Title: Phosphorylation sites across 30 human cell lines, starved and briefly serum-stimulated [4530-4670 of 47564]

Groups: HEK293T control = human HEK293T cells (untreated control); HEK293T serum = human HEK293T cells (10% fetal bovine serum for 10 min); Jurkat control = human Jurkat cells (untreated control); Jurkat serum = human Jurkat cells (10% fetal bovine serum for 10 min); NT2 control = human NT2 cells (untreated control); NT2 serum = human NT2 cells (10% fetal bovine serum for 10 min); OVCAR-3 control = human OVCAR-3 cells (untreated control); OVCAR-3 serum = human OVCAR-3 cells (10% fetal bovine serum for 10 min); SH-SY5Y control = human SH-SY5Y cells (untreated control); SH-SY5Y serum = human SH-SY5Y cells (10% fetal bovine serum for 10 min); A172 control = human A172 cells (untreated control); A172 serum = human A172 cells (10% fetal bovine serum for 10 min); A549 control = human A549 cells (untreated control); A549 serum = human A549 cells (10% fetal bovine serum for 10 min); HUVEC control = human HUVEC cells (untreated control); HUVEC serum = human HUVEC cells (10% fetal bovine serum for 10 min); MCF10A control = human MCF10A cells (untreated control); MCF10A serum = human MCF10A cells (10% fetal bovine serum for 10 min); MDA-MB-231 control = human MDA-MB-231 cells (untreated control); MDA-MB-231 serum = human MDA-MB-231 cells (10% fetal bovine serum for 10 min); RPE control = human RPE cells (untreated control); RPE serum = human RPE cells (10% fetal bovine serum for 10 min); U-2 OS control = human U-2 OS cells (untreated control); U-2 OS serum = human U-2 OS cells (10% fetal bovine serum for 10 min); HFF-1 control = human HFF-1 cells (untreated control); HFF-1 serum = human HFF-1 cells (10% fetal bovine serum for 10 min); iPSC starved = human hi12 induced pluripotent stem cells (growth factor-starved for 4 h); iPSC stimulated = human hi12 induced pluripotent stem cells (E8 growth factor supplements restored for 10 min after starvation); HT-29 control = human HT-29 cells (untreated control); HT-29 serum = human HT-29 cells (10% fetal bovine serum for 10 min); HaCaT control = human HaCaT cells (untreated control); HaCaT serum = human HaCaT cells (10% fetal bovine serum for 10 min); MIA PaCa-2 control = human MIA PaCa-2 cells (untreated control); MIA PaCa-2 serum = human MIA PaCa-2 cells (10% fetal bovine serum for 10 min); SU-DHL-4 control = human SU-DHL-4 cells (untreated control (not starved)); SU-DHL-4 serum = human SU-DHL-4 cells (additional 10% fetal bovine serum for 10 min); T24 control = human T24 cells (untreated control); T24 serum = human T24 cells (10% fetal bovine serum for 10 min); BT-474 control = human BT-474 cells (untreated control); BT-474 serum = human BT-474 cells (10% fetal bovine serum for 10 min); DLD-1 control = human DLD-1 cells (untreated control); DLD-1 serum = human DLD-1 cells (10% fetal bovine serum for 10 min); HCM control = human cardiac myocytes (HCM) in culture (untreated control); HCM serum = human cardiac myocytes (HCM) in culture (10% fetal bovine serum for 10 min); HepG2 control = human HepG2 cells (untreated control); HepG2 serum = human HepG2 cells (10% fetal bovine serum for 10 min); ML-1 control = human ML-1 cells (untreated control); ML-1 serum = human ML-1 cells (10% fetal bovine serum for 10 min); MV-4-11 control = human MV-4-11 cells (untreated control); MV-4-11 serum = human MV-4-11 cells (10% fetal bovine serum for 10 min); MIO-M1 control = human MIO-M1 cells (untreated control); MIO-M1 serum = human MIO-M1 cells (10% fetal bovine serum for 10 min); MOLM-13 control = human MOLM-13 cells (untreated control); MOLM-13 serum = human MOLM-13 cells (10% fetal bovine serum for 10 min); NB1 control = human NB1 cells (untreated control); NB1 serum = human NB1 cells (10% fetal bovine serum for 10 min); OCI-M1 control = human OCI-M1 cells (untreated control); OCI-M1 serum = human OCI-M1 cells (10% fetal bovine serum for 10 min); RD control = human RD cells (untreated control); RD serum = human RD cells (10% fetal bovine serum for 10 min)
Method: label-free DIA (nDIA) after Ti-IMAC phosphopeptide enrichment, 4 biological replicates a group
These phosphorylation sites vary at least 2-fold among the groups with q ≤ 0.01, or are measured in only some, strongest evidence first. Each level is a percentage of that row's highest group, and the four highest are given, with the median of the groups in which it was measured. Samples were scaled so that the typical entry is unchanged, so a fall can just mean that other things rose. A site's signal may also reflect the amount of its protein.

Cytohesin-interacting protein (CYTIP S66) [O60759]: SU-DHL-4 control (100), MOLM-13 serum (96), SU-DHL-4 serum (95), MOLM-13 control (75), median of 10 (38); E3 ubiquitin-protein ligase NEDD4 (NEDD4 S747) [P46934]: MDA-MB-231 serum (100), HCM control (100), ML-1 control (100), HaCaT control (90), median of 46 (42); Probable RNA polymerase II nuclear localization protein SLC7A6OS (SLC7A6OS S16) [Q96CW6]: HepG2 serum (100), MIO-M1 serum (99), MIO-M1 control (78), HepG2 control (75), median of 54 (8); SH2 domain-containing protein 3A (SH2D3A S218) [Q9BRG2]: DLD-1 control (100), DLD-1 serum (92), MCF10A control (76), MCF10A serum (68), median of 20 (28); Methionine aminopeptidase 2 (METAP2 S60) [P50579]: A549 serum (100), A549 control (93), OCI-M1 serum (78), OCI-M1 control (76), median of 60 (27); Rho GTPase-activating protein 22 (ARHGAP22 S16) [Q7Z5H3]: RPE serum (100), HCM serum (98), HCM control (93), RPE control (75), median of 28 (6); Apoptotic chromatin condensation inducer in the nucleus (ACIN1 S987) [Q9UKV3]: HEK293T control (100), RPE serum (89), U-2 OS serum (85), HFF-1 serum (79), median of 58 (17); TATA element modulatory factor (TMF1 S72) [P82094]: T24 serum (100), OVCAR-3 serum (66), HCM serum (27), Jurkat control (24), median of 50 (4); Mitogen-activated protein kinase kinase kinase 1 (MAP3K1 S1018) [Q13233]: SH-SY5Y serum (100), SH-SY5Y control (100), NB1 control (77), HT-29 serum (61), median of 60 (22); Protein capicua homolog (CIC S2318) [Q96RK0]: HEK293T control (100), HEK293T serum (57), NB1 control (52), HepG2 control (50), median of 46 (9); B-cell CLL/lymphoma 9-like protein (BCL9L S1010) [Q86UU0]: HaCaT control (100), HaCaT serum (95), HT-29 control (95), HT-29 serum (90), median of 58 (36); GON-4-like protein (GON4L S346) [Q3T8J9]: NT2 control (100), NT2 serum (93), NB1 control (90), NB1 serum (89), median of 58 (40); Zinc finger protein 608 (ZNF608 S1453) [Q9ULD9]: SU-DHL-4 control (100), SU-DHL-4 serum (76), U-2 OS control (34), NT2 control (30), median of 36 (4); Protein WWC3 (WWC3 S1051) [Q9ULE0]: NT2 control (100), HaCaT serum (89), HaCaT control (84), MIA PaCa-2 serum (73), median of 22 (21); WW domain-containing transcription regulator protein 1 (WWTR1 S105) [Q9GZV5]: HUVEC control (100), HUVEC serum (79), RD control (21), RD serum (19), median of 36 (5).
Protein phosphatase 1 regulatory subunit 12A (PPP1R12A S507) [O14974]: T24 serum (100), MIO-M1 serum (96), ML-1 serum (70), HCM serum (70), median of 60 (18); Vinculin (VCL T1123) [P18206]: HUVEC control (100), HUVEC serum (89), HFF-1 control (54), HFF-1 serum (50), median of 38 (10); DNA fragmentation factor subunit alpha (DFFA S232) [O00273]: HEK293T serum (100), MIA PaCa-2 serum (97), MIA PaCa-2 control (66), HCM serum (51), median of 56 (19); Protein NDRG1 (NDRG1 S2) [Q92597]: MCF10A control (100), HepG2 serum (72), MCF10A serum (72), HepG2 control (68), median of 58 (11); Membrane-bound glycerophospholipid O-acyltransferase 2 (MBOAT2 T474) [Q6ZWT7]: MCF10A control (100), MCF10A serum (56), MIO-M1 serum (26), ML-1 serum (21), median of 48 (3); Zinc finger CCCH domain-containing protein 13 (ZC3H13 S25) [Q5T200]: MDA-MB-231 serum (100), HaCaT serum (57), T24 serum (48), MIO-M1 serum (48), median of 46 (6); Epidermal growth factor receptor kinase substrate 8-like protein 1 (EPS8L1 T305) [Q8TE68]: MCF10A serum (100), MCF10A control (70), DLD-1 serum (65), DLD-1 control (54), median of 12 (3); AN1-type zinc finger protein 2B (ZFAND2B S173) [Q8WV99]: Jurkat serum (100), Jurkat control (99), MV-4-11 serum (86), MV-4-11 control (80), median of 30 (35); Regulator of G-protein signaling 12 (RGS12 S172) [O14924]: MIA PaCa-2 serum (100), T24 serum (98), HT-29 serum (71), T24 control (62), median of 54 (6); Ubiquitin conjugation factor E4 B (UBE4B S31) [O95155]: OCI-M1 serum (100), U-2 OS serum (80), OCI-M1 control (74), HCM serum (69), median of 42 (24); Galectin-1 (LGALS1 S30) [P09382]: HFF-1 control (100), HFF-1 serum (95), RPE control (40), HCM control (34), median of 40 (7); mRNA-decapping enzyme 1B (DCP1B S566) [Q8IZD4]: NT2 control (100), NT2 serum (87), MV-4-11 control (43), MV-4-11 serum (39), median of 60 (6); CREB-regulated transcription coactivator 3 (CRTC3 S62) [Q6UUV7]: HFF-1 control (100), HFF-1 serum (58), HCM control (40), HCM serum (32), median of 60 (12); Protein scribble homolog (SCRIB T475) [Q14160]: T24 control (100), OVCAR-3 control (99), ML-1 serum (87), T24 serum (77), median of 42 (31); Protein SLX4IP (SLX4IP S213) [Q5VYV7]: SU-DHL-4 serum (100), SU-DHL-4 control (99), NT2 control (85), MV-4-11 control (83), median of 58 (21).
Filamin-B (FLNB S1433) [O75369]: MDA-MB-231 serum (100), MDA-MB-231 control (84), HUVEC serum (65), HUVEC control (56), median of 50 (7); Pleckstrin homology domain-containing family A member 5 (PLEKHA5 T438) [Q9HAU0]: NT2 control (100), HFF-1 control (73), NT2 serum (65), HFF-1 serum (58), median of 56 (16); SRC kinase signaling inhibitor 1 (SRCIN1 S165) [Q9C0H9]: BT-474 control (100), BT-474 serum (70), SH-SY5Y serum (15), SH-SY5Y control (15), median of 26 (4); Mediator of DNA damage checkpoint protein 1 (MDC1 S1820) [Q14676]: OCI-M1 control (100), OCI-M1 serum (100), MOLM-13 serum (84), MOLM-13 control (83), median of 60 (17); Cytoskeleton-associated protein 2 (CKAP2 S602) [Q8WWK9]: MOLM-13 control (100), MDA-MB-231 control (87), OCI-M1 control (82), OCI-M1 serum (75), median of 42 (26); Protein VCF1 (VCF1 S21) [Q969W3]: Jurkat control (100), DLD-1 control (98), MV-4-11 serum (97), DLD-1 serum (90), median of 60 (16); Nicotinamide/nicotinic acid mononucleotide adenylyltransferase 1 (NMNAT1 S117) [Q9HAN9]: ML-1 serum (100), ML-1 control (98), HepG2 control (72), HepG2 serum (68), median of 60 (35); Protein Shroom1 (SHROOM1 S12) [Q2M3G4]: MIO-M1 control (100), HepG2 serum (90), HepG2 control (79), HT-29 control (77), median of 50 (21); Myristoylated alanine-rich C-kinase substrate (MARCKS S167) [P29966]: MDA-MB-231 control (100), HEK293T control (98), HFF-1 control (78), SH-SY5Y control (78), median of 52 (30); Pleckstrin homology domain-containing family O member 1 (PLEKHO1 S342) [Q53GL0]: NB1 control (100), NB1 serum (97), SH-SY5Y serum (16), SH-SY5Y control (12), median of 26 (2); ERBB receptor feedback inhibitor 1 (ERRFI1 T131) [Q9UJM3]: HepG2 serum (100), ML-1 serum (77), MIA PaCa-2 serum (71), MIA PaCa-2 control (55), median of 32 (17); Proliferation marker protein Ki-67 (MKI67 S507) [P46013]: SU-DHL-4 control (100), SU-DHL-4 serum (97), HaCaT serum (94), DLD-1 serum (86), median of 60 (12); Plasma membrane ascorbate-dependent reductase CYBRD1 (CYBRD1 S253) [Q53TN4]: HFF-1 control (100), HFF-1 serum (74), HCM serum (65), HCM control (62), median of 26 (15); Actin filament-associated protein 1-like 2 (AFAP1L2 S640) [Q8N4X5]: HaCaT control (100), HaCaT serum (54), ML-1 control (29), ML-1 serum (22), median of 22 (<1); Protein SON (SON S2357) [P18583]: OCI-M1 control (100), OCI-M1 serum (95), NT2 control (47), Jurkat control (44), median of 36 (9).
Triacylglycerol hydrolase DDHD2 (DDHD2 S400) [O94830]: SU-DHL-4 serum (100), Jurkat serum (96), DLD-1 serum (94), Jurkat control (84), median of 26 (46); Vigilin (HDLBP Y437) [Q00341]: NB1 control (100), NB1 serum (89), MV-4-11 serum (17), MV-4-11 control (16), median of 42 (3); WD repeat-containing protein 62 (WDR62 S501) [O43379]: MDA-MB-231 serum (100), MDA-MB-231 control (88), MIA PaCa-2 serum (64), iPSC starved (56), median of 56 (12); Kinesin light chain 2 (KLC2 T568) [Q9H0B6]: T24 control (100), MDA-MB-231 serum (75), HaCaT serum (55), MDA-MB-231 control (50), median of 36 (8); Taperin (TPRN S274) [Q4KMQ1]: BT-474 serum (100), BT-474 control (99), DLD-1 control (65), DLD-1 serum (54), median of 36 (6); Tuberin (TSC2 T23) [P49815]: RD control (100), RD serum (84), OVCAR-3 control (81), HCM control (76), median of 52 (13); Tyrosine-protein phosphatase non-receptor type 13 (PTPN13 S214) [Q12923]: MCF10A control (100), HFF-1 serum (99), HFF-1 control (75), HaCaT serum (50), median of 36 (13); Nuclear receptor corepressor 2 (NCOR2 S1971) [Q9Y618]: HT-29 serum (100), HT-29 control (97), T24 control (96), HaCaT control (91), median of 40 (13); Pleckstrin homology domain-containing family G member 3 (PLEKHG3 S76) [A1L390]: MCF10A control (100), MCF10A serum (67), U-2 OS control (60), A549 control (57), median of 56 (12); Heat shock 70 kDa protein 4 (HSPA4 S780) [P34932]: OCI-M1 control (100), Jurkat control (91), OCI-M1 serum (82), Jurkat serum (72), median of 38 (6); Nuclear pore complex protein Nup214 (NUP214 S537) [P35658]: HCM serum (100), HepG2 serum (98), MCF10A serum (70), BT-474 serum (66), median of 56 (11); Heat shock factor protein 1 (HSF1 T369) [Q00613]: MOLM-13 control (100), U-2 OS serum (92), U-2 OS control (89), SH-SY5Y serum (76), median of 54 (46); CAP-Gly domain-containing linker protein 1 (CLIP1 S200) [P30622]: A172 control (100), A549 control (74), A172 serum (71), OVCAR-3 control (70), median of 60 (17); Pre-mRNA-splicing factor 38B (PRPF38B S320) [Q5VTL8]: HEK293T control (100), SH-SY5Y control (79), HEK293T serum (59), Jurkat control (43), median of 54 (6); Pantothenate kinase 1 (PANK1 S215) [Q8TE04]: iPSC starved (100), iPSC stimulated (92), NT2 control (81), NT2 serum (70), median of 60 (12).
Retinoblastoma-associated protein (RB1 S795) [P06400]: Jurkat control (100), SH-SY5Y control (96), SU-DHL-4 control (94), MDA-MB-231 control (90), median of 42 (23); Arf-GAP with GTPase, ANK repeat and PH domain-containing protein 2 (AGAP2 S808) [Q99490]: MV-4-11 control (100), MV-4-11 serum (95), SU-DHL-4 serum (64), SU-DHL-4 control (58), median of 26 (11); Uncharacterized protein KIAA0930 (KIAA0930 S279) [Q6ICG6]: MOLM-13 control (100), MV-4-11 serum (93), MV-4-11 control (92), MOLM-13 serum (87), median of 58 (8); Protein Shroom3 (SHROOM3 S582) [Q8TF72]: DLD-1 control (100), DLD-1 serum (77), BT-474 control (62), BT-474 serum (59), median of 38 (10); Neuron navigator 1 (NAV1 S760) [Q8NEY1]: NT2 control (100), T24 control (66), T24 serum (50), HaCaT control (40), median of 48 (11); Trinucleotide repeat-containing gene 6C protein (TNRC6C S675) [Q9HCJ0]: NB1 control (100), NB1 serum (88), Jurkat serum (46), BT-474 serum (24), median of 58 (3); Transcription factor Sp4 (SP4 S770) [Q02446]: SH-SY5Y serum (100), SU-DHL-4 serum (89), SU-DHL-4 control (79), iPSC stimulated (71), median of 60 (21); Transformation/transcription domain-associated protein (TRRAP S2051) [Q9Y4A5]: T24 serum (100), HCM serum (94), HT-29 serum (88), MV-4-11 control (85), median of 58 (17); Ankycorbin (RAI14 S412) [Q9P0K7]: HFF-1 control (100), HFF-1 serum (81), RPE control (67), HUVEC control (67), median of 40 (18); Rho GTPase-activating protein 23 (ARHGAP23 S372) [Q9P227]: HaCaT control (100), HT-29 serum (91), HFF-1 control (87), HT-29 control (86), median of 50 (11); Tight junction protein 2 (TJP2 S978) [Q9UDY2]: HT-29 control (100), HT-29 serum (90), HaCaT control (84), MCF10A control (72), median of 58 (16); Ubiquitin-associated protein 2-like (UBAP2L T844) [Q14157]: NB1 serum (100), HCM serum (74), NB1 control (64), RPE serum (48), median of 40 (11); Spindlin-1 (SPIN1 S124) [Q9Y657]: BT-474 serum (100), BT-474 control (93), NT2 control (88), T24 control (83), median of 60 (22); Protein DDI1 homolog 2 (DDI2 S121) [Q5TDH0]: OVCAR-3 control (100), Jurkat control (68), Jurkat serum (66), HEK293T control (65), median of 58 (18); HAUS augmin-like complex subunit 6 (HAUS6 S805) [Q7Z4H7]: DLD-1 serum (100), A172 serum (76), A549 serum (72), OVCAR-3 serum (71), median of 60 (38).
RIPOR family member 3 (RIPOR3 T832) [Q96MK2]: HFF-1 control (100), T24 control (74), HFF-1 serum (74), T24 serum (48), median of 18 (20); Tyrosine-protein phosphatase non-receptor type 14 (PTPN14 S874) [Q15678]: HUVEC serum (100), HUVEC control (97), A172 serum (56), RPE control (51), median of 50 (18); Transcription factor HIVEP3 (HIVEP3 S1964) [Q5T1R4]: SU-DHL-4 control (100), SU-DHL-4 serum (89), ML-1 control (44), MV-4-11 serum (42), median of 40 (4); G2 and S phase-expressed protein 1 (GTSE1 S734) [Q9NYZ3]: Jurkat control (100), T24 serum (93), Jurkat serum (69), T24 control (68), median of 56 (16); Nucleophosmin (NPM1 S4) [P06748]: OCI-M1 serum (100), MOLM-13 serum (89), OCI-M1 control (83), MOLM-13 control (73), median of 58 (6); Arf-GAP with SH3 domain, ANK repeat and PH domain-containing protein 2 (ASAP2 S722) [O43150]: HUVEC serum (100), HUVEC control (97), HFF-1 serum (72), HCM serum (58), median of 48 (14); SH3 domain-binding protein 1 (SH3BP1 S695) [Q9Y3L3]: SU-DHL-4 serum (100), HaCaT serum (89), HaCaT control (69), SU-DHL-4 control (65), median of 46 (2); Little elongation complex subunit 1 (ICE1 S1854) [Q9Y2F5]: MIA PaCa-2 serum (100), MIA PaCa-2 control (96), A549 serum (94), A549 control (92), median of 60 (45); Very large A-kinase anchor protein (CRYBG3 S994) [Q68DQ2]: MIO-M1 control (100), HFF-1 serum (66), MIO-M1 serum (60), DLD-1 serum (39), median of 56 (4); Centriolin (CNTRL S831) [Q7Z7A1]: SU-DHL-4 control (100), SU-DHL-4 serum (86), MV-4-11 serum (46), MOLM-13 serum (41), median of 32 (4); Exonuclease 1 (EXO1 S623) [Q9UQ84]: SH-SY5Y serum (100), SH-SY5Y control (96), OCI-M1 control (78), NB1 serum (67), median of 48 (14); Protein DOP1A (DOP1A S1266) [Q5JWR5]: MCF10A control (100), NB1 control (89), NB1 serum (71), MCF10A serum (60), median of 56 (11); Receptor-type tyrosine-protein phosphatase beta (PTPRB S1666) [P23467]: HUVEC serum (100), HUVEC control (98), MIO-M1 serum (37), RPE serum (33), median of 24 (<1); Zinc finger CCCH domain-containing protein 14 (ZC3H14 S343) [Q6PJT7]: HaCaT serum (100), T24 serum (89), HCM serum (81), BT-474 serum (71), median of 60 (7); Heat shock 70 kDa protein 4 (HSPA4 T538) [P34932]: U-2 OS serum (100), iPSC stimulated (98), OCI-M1 serum (63), U-2 OS control (49), median of 58 (13).
Tetratricopeptide repeat protein 28 (TTC28 S2271) [Q96AY4]: HFF-1 control (100), HUVEC control (68), HFF-1 serum (46), HUVEC serum (45), median of 44 (8); Eukaryotic elongation factor 2 kinase (EEF2K S500) [O00418]: HaCaT serum (100), HaCaT control (55), HFF-1 control (42), NB1 serum (32), median of 38 (8); Inositol hexakisphosphate and diphosphoinositol-pentakisphosphate kinase 1 (PPIP5K1 S944) [Q6PFW1]: HT-29 serum (100), HT-29 control (96), MCF10A control (61), HaCaT control (50), median of 58 (15); Serine/threonine-protein kinase SIK3 (SIK3 S748) [Q9Y2K2]: HCM control (100), HCM serum (63), HaCaT control (60), MDA-MB-231 control (51), median of 56 (14); N-alpha-acetyltransferase 80 (NAA80 S8) [Q93015]: MV-4-11 serum (100), MOLM-13 control (91), MIO-M1 control (86), Jurkat serum (78), median of 54 (19); Zinc finger protein 800 (ZNF800 S336) [Q2TB10]: MOLM-13 control (100), MOLM-13 serum (90), DLD-1 control (83), HEK293T serum (82), median of 58 (32); G patch domain-containing protein 11 (GPATCH11 S117) [Q8N954]: MV-4-11 control (100), MV-4-11 serum (73), MOLM-13 control (30), T24 control (14), median of 30 (2); Perilipin-3 (PLIN3 S175) [O60664]: HFF-1 serum (100), HCM serum (66), HFF-1 control (58), HCM control (48), median of 38 (4); Protein FAM53B (FAM53B S148) [Q14153]: SU-DHL-4 control (100), SU-DHL-4 serum (93), MV-4-11 control (68), OCI-M1 serum (66), median of 38 (17); NOP protein chaperone 1 (NOPCHAP1 S178) [Q8N5I9]: iPSC starved (100), NT2 control (92), iPSC stimulated (89), NT2 serum (78), median of 60 (17); 1-phosphatidylinositol 4,5-bisphosphate phosphodiesterase beta-3 (PLCB3 S537) [Q01970]: HaCaT serum (100), OVCAR-3 control (93), T24 serum (84), OVCAR-3 serum (80), median of 60 (7); Coiled-coil domain-containing protein 137 (CCDC137 S19) [Q6PK04]: NT2 serum (100), HEK293T serum (78), SH-SY5Y serum (78), NT2 control (76), median of 50 (12); Testis-expressed protein 2 (TEX2 S266) [Q8IWB9]: A172 control (100), A172 serum (87), HepG2 control (82), HepG2 serum (76), median of 48 (26); Synaptotagmin-like protein 2 (SYTL2 S535) [Q9HCH5]: DLD-1 serum (100), DLD-1 control (90), MCF10A control (52), BT-474 control (52), median of 28 (5); Cell surface glycoprotein MUC18 (MCAM S614) [P43121]: HUVEC control (100), HUVEC serum (94), U-2 OS control (19), U-2 OS serum (17), median of 32 (2).
SET-binding protein (SETBP1 S1567) [Q9Y6X0]: HFF-1 control (100), HFF-1 serum (77), MIO-M1 control (76), HaCaT control (57), median of 26 (22); Serine/threonine-protein kinase PAK 2 (PAK2 S58) [Q13177]: MCF10A serum (100), HCM serum (86), HFF-1 serum (84), ML-1 serum (63), median of 56 (14); Talin-1 (TLN1 S677) [Q9Y490]: HCM control (100), HFF-1 control (98), HFF-1 serum (81), HUVEC control (67), median of 14 (44); Dynamin-1-like protein (DNM1L S529) [O00429]: MIA PaCa-2 control (100), MIA PaCa-2 serum (70), NT2 control (62), OVCAR-3 serum (54), median of 56 (10); Ensconsin (MAP7 S209) [Q14244]: A549 control (100), A549 serum (81), iPSC stimulated (53), iPSC starved (49), median of 36 (8); Disintegrin and metalloproteinase domain-containing protein 17 (ADAM17 S785) [P78536]: HFF-1 serum (100), HCM serum (84), U-2 OS serum (38), RPE serum (36), median of 22 (4); Nuclear pore complex protein Nup88 (NUP88 S168) [Q99567]: HepG2 serum (100), HepG2 control (95), iPSC starved (63), iPSC stimulated (58), median of 44 (21); Centrosomal protein of 170 kDa (CEP170 S1019) [Q5SW79]: RPE serum (100), A172 serum (63), OCI-M1 serum (56), MDA-MB-231 serum (51), median of 54 (18); Protein RER1 (RER1 S6) [O15258]: SH-SY5Y control (100), OVCAR-3 control (88), T24 serum (82), OVCAR-3 serum (78), median of 50 (20); KICSTOR complex protein SZT2 (SZT2 T2434) [Q5T011]: OVCAR-3 serum (100), NB1 serum (63), OVCAR-3 control (58), HFF-1 serum (56), median of 46 (17); Dual specificity mitogen-activated protein kinase kinase 6 (MAP2K6 T28) [P52564]: SH-SY5Y serum (100), SH-SY5Y control (95), NT2 control (71), NB1 serum (65), median of 40 (20); Integrator complex subunit 3 (INTS3 S502) [Q68E01]: SU-DHL-4 control (100), SU-DHL-4 serum (91), HT-29 serum (65), HT-29 control (63), median of 58 (9); Nuclear factor of activated T-cells, cytoplasmic 1 (NFATC1 S233) [O95644]: SU-DHL-4 control (100), SU-DHL-4 serum (81), MV-4-11 serum (35), HUVEC control (34), median of 48 (5); Rap guanine nucleotide exchange factor 6 (RAPGEF6 S1494) [Q8TEU7]: OCI-M1 control (100), MV-4-11 serum (76), MOLM-13 control (70), MV-4-11 control (67), median of 44 (26); Claudin-3 (CLDN3 S209) [O15551]: OVCAR-3 control (100), OVCAR-3 serum (78), HT-29 control (32), HT-29 serum (24), median of 16 (11).
Nuclear factor erythroid 2-related factor 2 (NFE2L2 S215) [Q16236]: A549 serum (100), A549 control (91), HepG2 serum (48), HepG2 control (40), median of 58 (4); Zinc finger protein 281 (ZNF281 S255) [Q9Y2X9]: iPSC starved (100), iPSC stimulated (92), NT2 serum (58), NT2 control (57), median of 54 (7); Microtubule-associated tumor suppressor 1 (MTUS1 S1203) [Q9ULD2]: A549 serum (100), DLD-1 serum (85), OVCAR-3 serum (77), A549 control (60), median of 40 (10); E3 ubiquitin-protein ligase SH3RF3 (SH3RF3 S797) [Q8TEJ3]: HCM control (100), HCM serum (77), HFF-1 control (59), MCF10A control (48), median of 38 (10); TP53-binding protein 1 (TP53BP1 S552) [Q12888]: U-2 OS serum (100), A172 serum (86), RPE serum (69), HUVEC serum (50), median of 60 (14); ETS domain-containing protein Elk-1 (ELK1 S422) [P19419]: MIA PaCa-2 serum (100), MV-4-11 serum (81), MV-4-11 control (67), MIA PaCa-2 control (47), median of 56 (9); Sulfate transporter (SLC26A2 S16) [P50443]: ML-1 serum (100), ML-1 control (89), RPE serum (58), RPE control (55), median of 54 (5); StAR-related lipid transfer protein 13 (STARD13 S133) [Q9Y3M8]: T24 serum (100), HaCaT control (85), HaCaT serum (69), T24 control (22), median of 34 (8); Kinectin (KTN1 S1313) [Q86UP2]: U-2 OS serum (100), U-2 OS control (70), MDA-MB-231 serum (63), HUVEC serum (63), median of 58 (17); LLGL scribble cell polarity complex component 2 (LLGL2 S1000) [Q6P1M3]: OVCAR-3 control (100), HaCaT control (93), OVCAR-3 serum (92), DLD-1 serum (81), median of 38 (10); Zinc finger protein 318 (ZNF318 S79 and/or S81) [Q5VUA4]: SU-DHL-4 control (100), SU-DHL-4 serum (94), Jurkat control (28), HEK293T control (27), median of 50 (2); Rap guanine nucleotide exchange factor 2 (RAPGEF2 S1080) [Q9Y4G8]: HFF-1 control (100), HUVEC control (82), HUVEC serum (80), RPE control (61), median of 58 (11); Calpastatin (CAST S499) [P20810]: HaCaT serum (100), MIO-M1 serum (96), HCM serum (90), HFF-1 serum (74), median of 56 (7); Protein PML (PML T867) [P29590]: HFF-1 serum (100), ML-1 serum (52), HUVEC serum (46), HCM serum (42), median of 56 (10); Zinc finger protein 423 (ZNF423 S604) [Q2M1K9]: NT2 control (100), NB1 serum (96), NB1 control (94), NT2 serum (73), median of 16 (24).
Protein Atg16l2 (ATG16L2 S304) [Q8NAA4]: T24 control (100), MOLM-13 control (79), OCI-M1 control (78), T24 serum (78), median of 40 (10); Breast cancer type 1 susceptibility protein (BRCA1 S1524) [P38398]: SU-DHL-4 control (100), SU-DHL-4 serum (99), NT2 control (62), NT2 serum (55), median of 46 (27); Enoyl-CoA delta isomerase 2 (ECI2 S101) [O75521]: BT-474 control (100), HepG2 control (99), BT-474 serum (93), HepG2 serum (92), median of 46 (8); Rho guanine nucleotide exchange factor 11 (ARHGEF11 S251) [O15085]: NB1 control (100), SH-SY5Y control (98), MCF10A control (93), RPE control (90), median of 54 (41); Testis-expressed protein 2 (TEX2 S147) [Q8IWB9]: A172 control (100), A172 serum (83), OVCAR-3 control (61), iPSC stimulated (54), median of 28 (26); Band 4.1-like protein 1 (EPB41L1 S430) [Q9H4G0]: HaCaT serum (100), HaCaT control (94), HT-29 serum (31), DLD-1 control (25), median of 52 (2).